# Tape-strip proteome of non-lesional human atopic dermatitis skin over 12 weeks of abrocitinib

Abrocitinib is an oral JAK1 inhibitor used for moderate-to-severe atopic dermatitis that blocks signalling by several inflammatory cytokines. Stratum corneum tape strips were taken from normal-looking skin of the same patients before treatment and after 4 and 12 weeks. Non-lesional skin in atopic dermatitis often still shows subtle barrier defects.

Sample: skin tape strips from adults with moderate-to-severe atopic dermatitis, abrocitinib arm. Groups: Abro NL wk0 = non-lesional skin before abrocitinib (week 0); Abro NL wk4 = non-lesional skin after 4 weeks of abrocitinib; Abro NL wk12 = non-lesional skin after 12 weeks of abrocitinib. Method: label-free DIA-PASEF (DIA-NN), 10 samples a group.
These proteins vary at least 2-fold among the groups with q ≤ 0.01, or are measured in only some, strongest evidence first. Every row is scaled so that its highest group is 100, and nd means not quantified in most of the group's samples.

| gene | accession | description | Abro NL wk0 | Abro NL wk4 | Abro NL wk12 |
| --- | --- | --- | --- | --- | --- |
| C4A | P0C0L4 | Complement C4-A | 100 | 24 | 16 |
| ARPC4 | P59998 | Actin-related protein 2/3 complex subunit 4 | 100 | 31 | 36 |
| PFN1 | P07737 | Profilin-1 | 100 | 27 | 23 |
| PPIA | P62937 | Peptidyl-prolyl cis-trans isomerase A | 100 | 41 | 36 |
| A2M | P01023 | Alpha-2-macroglobulin | 100 | 30 | 15 |
| MPO | P05164 | Myeloperoxidase | 100 | 29 | 21 |
| H2AC11/H2AC7/H2AC20/… | P0C0S8 | Histone H2A type 1 | 100 | 30 | 29 |
| FGG | P02679 | Fibrinogen gamma chain | 100 | 33 | 21 |
| ARG1 | P05089 | Arginase-1 | 39 | 64 | 100 |
| TF | P02787 | Serotransferrin | 100 | 28 | 19 |
| TUBB4B | P68371 | Tubulin beta-4B chain | 100 | 33 | 37 |
| APOA1 | P02647 | Apolipoprotein A-I | 100 | 26 | 20 |
| RPS3 | P23396 | Small ribosomal subunit protein uS3 | 100 | 35 | 41 |
| ACTN4 | O43707 | Alpha-actinin-4 | 100 | 36 | 43 |
| GGCT | O75223 | Gamma-glutamylcyclotransferase | 42 | 91 | 100 |
| PLD3 | Q8IV08 | 5'-3' exonuclease PLD3 | 42 | 64 | 100 |
| H4C1 | P62805 | Histone H4 | 100 | 29 | 31 |
| TUBA1B | P68363 | Tubulin alpha-1B chain | 100 | 34 | 40 |
| C3 | P01024 | Complement C3 | 100 | 32 | 24 |
| VCP | P55072 | Transitional endoplasmic reticulum ATPase | 100 | 39 | 46 |
| CFL1 | P23528 | Cofilin-1 | 100 | 40 | 37 |
| ACTB/ACTG1 | P60709 | Actin, cytoplasmic 1 | 100 | 35 | 38 |
| SGSH | P51688 | N-sulphoglucosamine sulphohydrolase | 44 | 99 | 100 |
| ALB | P02768 | Albumin | 100 | 36 | 23 |
| CPQ | Q9Y646 | Carboxypeptidase Q | 45 | 92 | 100 |
| TUFT1 | Q9NNX1 | Tuftelin | 39 | 100 | 97 |
| HPX | P02790 | Hemopexin | 100 | 26 | 24 |
| CAP1 | Q01518 | Adenylyl cyclase-associated protein 1 | 100 | 40 | 36 |
| IGKV4-1 | P06312 | Immunoglobulin kappa variable 4-1 | 100 | 32 | 26 |
| YWHAZ | P63104 | 14-3-3 protein zeta/delta | 100 | 40 | 43 |
| EIF4A1 | P60842 | Eukaryotic initiation factor 4A-I | 100 | 36 | 43 |
| RPS9 | P46781 | Small ribosomal subunit protein uS4 | 100 | 35 | 41 |
| EZR | P15311 | Ezrin | 100 | 51 | 48 |
| HBA1 | P69905 | Hemoglobin subunit alpha | 100 | 13 | 18 |
| GNPDA2 | Q8TDQ7 | Glucosamine-6-phosphate deaminase 2 | 40 | 87 | 100 |
| CUTA | O60888 | Protein CutA | 34 | 59 | 100 |
| DEFA1/DEFA3 | P59665 | Neutrophil defensin 1 | 100 | 33 | 26 |
| HSPA1A/HSPA1B | P0DMV8 | Heat shock 70 kDa protein 1A | 100 | 43 | 44 |
| NMNAT1 | Q9HAN9 | Nicotinamide/nicotinic acid mononucleotide adenylyltransferase 1 | 45 | 97 | 100 |
| CTBS | Q01459 | Di-N-acetylchitobiase | 43 | 100 | 88 |
| RHOA | P61586 | Transforming protein RhoA | 100 | 58 | 45 |
| RACK1 | P63244 | Small ribosomal subunit protein RACK1 | 100 | 48 | 45 |
| GNS | P15586 | N-acetylglucosamine-6-sulfatase | 43 | 90 | 100 |
| SOD1 | P00441 | Superoxide dismutase [Cu-Zn] | 43 | 88 | 100 |
| NAXE | Q8NCW5 | NAD(P)H-hydrate epimerase | 46 | 96 | 100 |
| AZGP1 | P25311 | Zinc-alpha-2-glycoprotein | 48 | 98 | 100 |
| LMNA | P02545 | Prelamin-A/C | 100 | 39 | 43 |
| SERPINA1 | P01009 | Alpha-1-antitrypsin | 100 | 50 | 32 |
| SULT2B1 | O00204 | Sulfotransferase 2B1 | 100 | 49 | 39 |
| CTSH | P09668 | Pro-cathepsin H | 43 | 100 | 89 |
| GSS | P48637 | Glutathione synthetase | 48 | 90 | 100 |
| KRT6C | P48668 | Keratin, type II cytoskeletal 6C | 100 | 49 | 33 |
| CAMK2D | Q13557 | Calcium/calmodulin-dependent protein kinase type II subunit delta | 48 | 87 | 100 |
| LCN2 | P80188 | Neutrophil gelatinase-associated lipocalin | 100 | 42 | 48 |
| HSPA8 | P11142 | Heat shock cognate 71 kDa protein | 100 | 44 | 50 |
| EPPK1 | P58107 | Epiplakin | 100 | 43 | 45 |
| TPI1 | P60174 | Triosephosphate isomerase | 100 | 37 | 40 |
| Immunoglobulin | P0DOX5 | Immunoglobulin gamma-1 heavy chain | 100 | 34 | 36 |
| KRT6A | P02538 | Keratin, type II cytoskeletal 6A | 100 | 51 | 37 |
| GSTP1 | P09211 | Glutathione S-transferase P | 100 | 47 | 41 |
| IGKV3-15 | P01624 | Immunoglobulin kappa variable 3-15 | 100 | 44 | 38 |
| NUDT16 | Q96DE0 | U8 snoRNA-decapping enzyme | 47 | 87 | 100 |
| IGKV3-20 | P01619 | Immunoglobulin kappa variable 3-20 | 100 | 39 | 36 |
| LHPP | Q9H008 | Phospholysine phosphohistidine inorganic pyrophosphate phosphatase | 48 | 85 | 100 |
| HSP90AB1 | P08238 | Heat shock protein HSP 90-beta | 100 | 47 | 52 |
| DHRS11 | Q6UWP2 | Dehydrogenase/reductase SDR family member 11 | 48 | 72 | 100 |
| SPRR1B/SPRR1A | P22528 | Cornifin-B | 100 | 76 | 47 |
| ENO1 | P06733 | Alpha-enolase | 100 | 45 | 50 |
| PSAP | P07602 | Prosaposin | 48 | 100 | 87 |
| IGHA1 | P01876 | Immunoglobulin heavy constant alpha 1 | 100 | 46 | 33 |
| H2BC12/H2BC12L/H2BC5/… | O60814 | Histone H2B type 1-K | 100 | 38 | 46 |
| APOA2 | P02652 | Apolipoprotein A-II | 100 | 34 | 27 |
| FAHD1 | Q6P587 | Oxaloacetate tautomerase FAHD1, mitochondrial | 47 | 100 | 98 |
| POF1B | Q8WVV4 | Protein POF1B | 100 | 59 | 46 |
| FUCA1 | P04066 | Tissue alpha-L-fucosidase | 48 | 73 | 100 |
| PSMB6 | P28072 | Proteasome subunit beta type-6 | 49 | 83 | 100 |
| IGHG2 | P01859 | Immunoglobulin heavy constant gamma 2 | 100 | 44 | 34 |
| HBB | P68871 | Hemoglobin subunit beta | 100 | 20 | 28 |
| ANXA8L1 | Q5VT79 | Annexin A8-like protein 1 | 100 | 62 | 46 |
| MT-CO2 | P00403 | Cytochrome c oxidase subunit 2 | 100 | 41 | 51 |
| H1-4 | P10412 | Histone H1.4 | 100 | 37 | 36 |
| IGKV2-28/IGKV2D-28 | A0A075B6P5 | Immunoglobulin kappa variable 2-28 | 100 | 33 | 38 |
| APOB | P04114 | Apolipoprotein B-100 | 100 | 43 | 35 |
| NAGA | P17050 | Alpha-N-acetylgalactosaminidase | 47 | 90 | 100 |
| MDH1 | P40925 | Malate dehydrogenase, cytoplasmic | 100 | 46 | 50 |
| IDS | P22304 | Iduronate 2-sulfatase | 49 | 85 | 100 |
| EEF1A1P5 | Q5VTE0 | Putative elongation factor 1-alpha-like 3 | 100 | 49 | 49 |
| CALML5 | Q9NZT1 | Calmodulin-like protein 5 | 100 | 47 | 44 |
| VIM | P08670 | Vimentin | 100 | 41 | 53 |
| VTN | P04004 | Vitronectin | 100 | 49 | 42 |
| CAPZA1 | P52907 | F-actin-capping protein subunit alpha-1 | 100 | 47 | 48 |
| ARF3/ARF1 | P61204 | ADP-ribosylation factor 3 | 100 | 56 | 48 |
| KCTD5 | Q9NXV2 | BTB/POZ domain-containing protein KCTD5 | 49 | 76 | 100 |
| KRT6B | P04259 | Keratin, type II cytoskeletal 6B | 100 | 52 | 40 |
| FRRS1 | Q6ZNA5 | Ferric-chelate reductase 1 | 46 | 89 | 100 |
| SOD3 | P08294 | Extracellular superoxide dismutase [Cu-Zn] | 48 | 100 | 98 |
| MIF | P14174 | Macrophage migration inhibitory factor | 100 | 51 | 48 |
| HLA-A | P04439 | HLA class I histocompatibility antigen, A alpha chain | 100 | 54 | 49 |
| PGK1 | P00558 | Phosphoglycerate kinase 1 | 100 | 42 | 45 |
| MYCBP2 | O75592 | E3 ubiquitin-protein ligase MYCBP2 | 47 | 94 | 100 |
| IGLV1-47 | P01700 | Immunoglobulin lambda variable 1-47 | 100 | 46 | 43 |
| SERPINA3 | P01011 | Alpha-1-antichymotrypsin | 100 | 44 | 54 |
| ATP5F1B | P06576 | ATP synthase F(1) complex subunit beta, mitochondrial | 100 | 48 | 59 |
| LGALS7 | P47929 | Galectin-7 | 100 | 49 | 57 |
| LYPLA1 | O75608 | Acyl-protein thioesterase 1 | 46 | 51 | 100 |
| SBSN | Q6UWP8 | Suprabasin | 45 | 100 | 77 |
| GDI2 | P50395 | Rab GDP dissociation inhibitor beta | 100 | 46 | 62 |
| KRT84 | Q9NSB2 | Keratin, type II cuticular Hb4 | 45 | 88 | 100 |
| IGHV3-30/IGHV3-30-5 | P01768 | Immunoglobulin heavy variable 3-30 | 100 | 65 | 44 |
| ANXA3 | P12429 | Annexin A3 | 100 | 48 | 55 |

Before treatment the strips are richer in plasma proteins (albumin, transferrin, fibrinogen gamma, complement C3 and C4-A, alpha-2-macroglobulin) and in myeloperoxidase, together with cytoskeletal and histone proteins. These fall after 4 and 12 weeks, while arginase-1, PLD3, GGCT and N-sulphoglucosamine sulphohydrolase rise. Plasma proteins on tape strips may reflect scratching or serum exudation rather than epidermal production.